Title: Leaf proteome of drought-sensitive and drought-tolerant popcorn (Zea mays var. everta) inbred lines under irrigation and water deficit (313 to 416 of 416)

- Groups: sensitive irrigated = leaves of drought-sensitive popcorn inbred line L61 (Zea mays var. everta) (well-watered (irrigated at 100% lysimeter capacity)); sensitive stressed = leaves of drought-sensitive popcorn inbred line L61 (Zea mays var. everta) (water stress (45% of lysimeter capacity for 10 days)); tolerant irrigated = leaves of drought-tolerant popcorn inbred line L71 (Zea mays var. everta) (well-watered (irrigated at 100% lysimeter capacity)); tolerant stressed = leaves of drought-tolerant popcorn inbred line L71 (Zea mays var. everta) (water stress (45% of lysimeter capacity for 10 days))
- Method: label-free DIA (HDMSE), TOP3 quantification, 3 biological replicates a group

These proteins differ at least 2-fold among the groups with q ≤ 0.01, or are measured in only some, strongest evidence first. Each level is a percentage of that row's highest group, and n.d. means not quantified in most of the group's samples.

gene,description,sensitive irrigated,sensitive stressed,tolerant irrigated,tolerant stressed
LOC100283964,[Acyl-carrier-protein] S-malonyltransferase,45,100,45,48
LOC100286188,Temperature-induced lipocalin-1,100,91,44,n.d.
ZEAMMB73_Zm00001d043348,Acetamidase/Formamidase family protein,100,45,45,36
LOC100191932,Pyridoxal phosphate homeostasis protein,52,40,100,89
ZEAMMB73_Zm00001d028651,Cysteine-rich repeat secretory protein 55,100,46,93,60
LOC100191526,NAD(P)-linked oxidoreductase superfamily protein,49,38,70,100
ZEAMMB73_Zm00001d037876,Putative ribosomal protein S4 (RPS4A) family protein,77,39,89,100
FTRC,"Ferredoxin-thioredoxin reductase catalytic chain, chloroplastic",71,46,100,72
ZEAMMB73_Zm00001d013505,Proteasome subunit beta,47,100,67,51
ZEAMMB73_Zm00001d038505,Peptidyl-prolyl cis-trans isomerase CYP37 chloroplastic,74,n.d.,100,37
LOC100384731,Amidase 1,98,100,64,43
ZEAMMB73_Zm00001d028692,Glutathione S-transferase L2 chloroplastic,52,100,48,45
ZEAMMB73_Zm00001d007267,"Chlorophyll a-b binding protein, chloroplastic",81,46,100,75
ZEAMMB73_Zm00001d026472,D-3-phosphoglycerate dehydrogenase 3 chloroplastic,89,100,n.d.,44
LOC100281960,60S ribosomal protein L12,100,92,45,84
LOC100282043,Photosystem II repair protein PSB27-H1 chloroplastic,100,38,56,70
ZEAMMB73_Zm00001d031627,Nuclear transport factor 2A,55,36,100,56
ZEAMMB73_Zm00001d041777,Beta-glucosidase 17,51,100,69,45
LOC100283201,NAD(P)H dehydrogenase (quinone),100,73,56,45
ZEAMMB73_Zm00001d006663,"Chlorophyll a-b binding protein, chloroplastic",100,87,48,46
LOC542505,Peroxidase,62,100,37,43
LOC103628960,Peroxidase,100,41,71,38
ZEAMMB73_Zm00001d038652,Thioredoxin H-type,83,100,54,47
A0A1X7YHM1,LRRNT_2 domain-containing protein,69,41,84,100
ZEAMMB73_Zm00001d035925,"Phosphogluconate dehydrogenase (NADP(+)-dependent, decarboxylating)",100,49,79,85
ZEAMMB73_Zm00001d036442,Peptidyl-prolyl cis-trans isomerase,83,48,100,65
LOC103641883,"Elongation factor G, chloroplastic",37,56,83,100
ZEAMMB73_Zm00001d034853,Uncharacterized protein,100,85,64,40
LOC103644298,Elongation factor 2,43,72,80,100
ZEAMMB73_Zm00001d003712,Abscisic acid stress ripening3,100,37,61,65
LOC100272300,Thioredoxin-dependent peroxiredoxin,63,49,100,90
LOC100273121,Carboxypeptidase,90,100,78,49
ZEAMMB73_Zm00001d039940,Helicase protein MOM1,100,40,77,44
LOC100217168,GrpE protein homolog,44,100,45,60
ZEAMMB73_Zm00001d025413,40S ribosomal protein S10-1,100,38,71,91
LOC541946,Glycine cleavage system P protein,44,86,85,100
LOC100281854,NAD(P)H-dependent oxidoreductase,53,100,56,41
LOC542185,Chaperonin 60 subunit beta 2 chloroplastic,41,100,67,62
ZEAMMB73_Zm00001d042022,Peroxidase,55,45,77,100
ZEAMMB73_Zm00001d048305,40S ribosomal protein S10-1,100,39,79,80
ZEAMMB73_Zm00001d013135,Ribose-5-phosphate isomerase,40,n.d.,100,90
ZEAMMB73_Zm00001d033338,NAD(P)-linked oxidoreductase superfamily protein,45,100,51,47
LOC100284307,Transaldolase,75,100,47,69
LOC100501984,Histone H2A,85,46,90,100
ZEAMMB73_Zm00001d018161,Ferredoxin--nitrite reductase chloroplastic,98,47,100,85
ZEAMMB73_Zm00001d022242,PLASMODESMATA CALLOSE-BINDING PROTEIN 5,74,100,46,56
NDHH,"NAD(P)H-quinone oxidoreductase subunit H, chloroplastic",43,41,100,77
DRE2,Anamorsin homolog,39,45,78,100
LOC100193743,Malate dehydrogenase,100,47,98,78
ZEAMMB73_Zm00001d010950,Glutamate--cysteine ligase,43,53,77,100
LOC100272863,Post-illumination chlorophyll fluorescence increase,48,60,88,100
LOC100276026,Putative plastid-lipid-associated protein 13 chloroplastic,68,100,52,47
ZEAMMB73_Zm00001d037693,Malic enzyme,99,100,67,46
LOC100304297,Putative plastid-lipid-associated protein 13 chloroplastic,99,100,68,47
ZEAMMB73_Zm00001d010358,Malic enzyme,94,82,100,45
ZEAMMB73_Zm00001d003717,Cysteine synthase,100,73,60,44
RGP1,Probable UDP-arabinopyranose mutase 1,100,40,77,55
LOC100277079,Calcium-binding EF-hand family protein,87,47,100,97
ZmGR1b,Cortical cell-delineating protein,95,100,86,49
LOC100281971,60S ribosomal protein L7-1,44,n.d.,n.d.,100
ZEAMMB73_Zm00001d007884,MD-2-related lipid recognition domain-containing protein / ML domain-containing protein,49,46,100,90
glucA,"Beta-1,3-glucanase",56,44,100,93
LOC100384708,Phosphoenolpyruvate carboxylase,61,49,100,81
LOC100193148,5'-methylthioadenosine/S-adenosylhomocysteine nucleosidase 2,72,48,100,97
LOC100278102,Uncharacterized protein,88,100,70,49
ZEAMMB73_Zm00001d009552,Ubiquitin-conjugating enzyme E2 36,n.d.,79,100,45
ZEAMMB73_Zm00001d020732,Gibberellin receptor GID1L2,45,100,50,70
ZEAMMB73_Zm00001d031659,Pyruvate dehydrogenase E1 component subunit beta,61,41,100,49
LOC100278440,Thioredoxin superfamily protein,100,58,73,44
ZEAMMB73_Zm00001d037717,Heat shock 70 kDa protein 14,43,100,54,83
ZEAMMB73_Zm00001d023836,Lumazine-binding family protein,100,95,66,49
ZEAMMB73_Zm00001d044835,Aspartic proteinase A1,100,46,71,62
LOC100304315,Aconitate hydratase,56,100,47,76
SCRK2,Fructokinase-2,100,70,50,55
ZEAMMB73_Zm00001d043137,Proteasome subunit alpha type,91,100,80,48
ZEAMMB73_Zm00001d047797,UDP-glucuronic acid decarboxylase 5,n.d.,49,100,n.d.
LOC100274153,Signal recognition particle 54 kDa protein chloroplastic,47,71,78,100
mbd115,Brain acid soluble protein 1,69,100,45,45
LOC103643291,14-3-3-like protein,100,65,63,47
LOC100284083,Putative plastid-lipid-associated protein 2 chloroplastic,90,100,48,55
ZEAMMB73_Zm00001d003584,12-oxo-phytodienoic acid reductase5,100,100,48,59
LOC103629384,Chaperonin 60 subunit beta 2 chloroplastic,48,100,61,69
ZmpDCT2,Dicarboxylic acid transporter2,50,50,91,100
LOC100281340,PsbP domain-containing protein 3 chloroplastic,100,69,58,47
LOC100285226,14-3-3-like protein,48,100,86,84
LOC100192774,"30S ribosomal protein S4, chloroplastic",95,48,100,91
ZEAMMB73_Zm00001d016358,Putative elongation factor 1-gamma 2,60,49,100,75
LOC100192740,Phosphoglycerate mutase family protein,50,100,49,54
LOC100191240,Putative aldo-keto reductase 4,100,73,50,65
LOC100284847,"Photosystem I reaction center subunit V, chloroplastic",61,100,53,50
LOC542352,Pathogenesis related protein4,100,46,n.d.,n.d.
RK20,"50S ribosomal protein L20, chloroplastic",100,n.d.,35,38
ZEAMMB73_Zm00001d030725,Heat shock protein 70,n.d.,100,72,60
ZEAMMB73_Zm00001d012675,Glutathione transferase,100,98,n.d.,70
ZEAMMB73_Zm00001d036835,Peroxidase,n.d.,69,n.d.,100
ZEAMMB73_Zm00001d026501,Glutamine synthetase,n.d.,n.d.,63,100
ZEAMMB73_Zm00001d023516,Salt stress-induced protein,n.d.,n.d.,100,54
LOX10,Lipoxygenase,77,100,n.d.,n.d.
ZEAMMB73_Zm00001d049353,ATP-dependent DNA helicase,60,100,n.d.,n.d.
ZEAMMB73_Zm00001d008210,Germin-like protein,77,100,n.d.,n.d.
ZEAMMB73_Zm00001d049694,"Ribosome-recycling factor, chloroplastic",n.d.,80,100,84
LOC100381602,Nucleoside diphosphate kinase,89,100,n.d.,n.d.
LOC100501458,Histone H2B,91,n.d.,100,94
LOC100282222,Polyubiquitin 2,n.d.,n.d.,100,96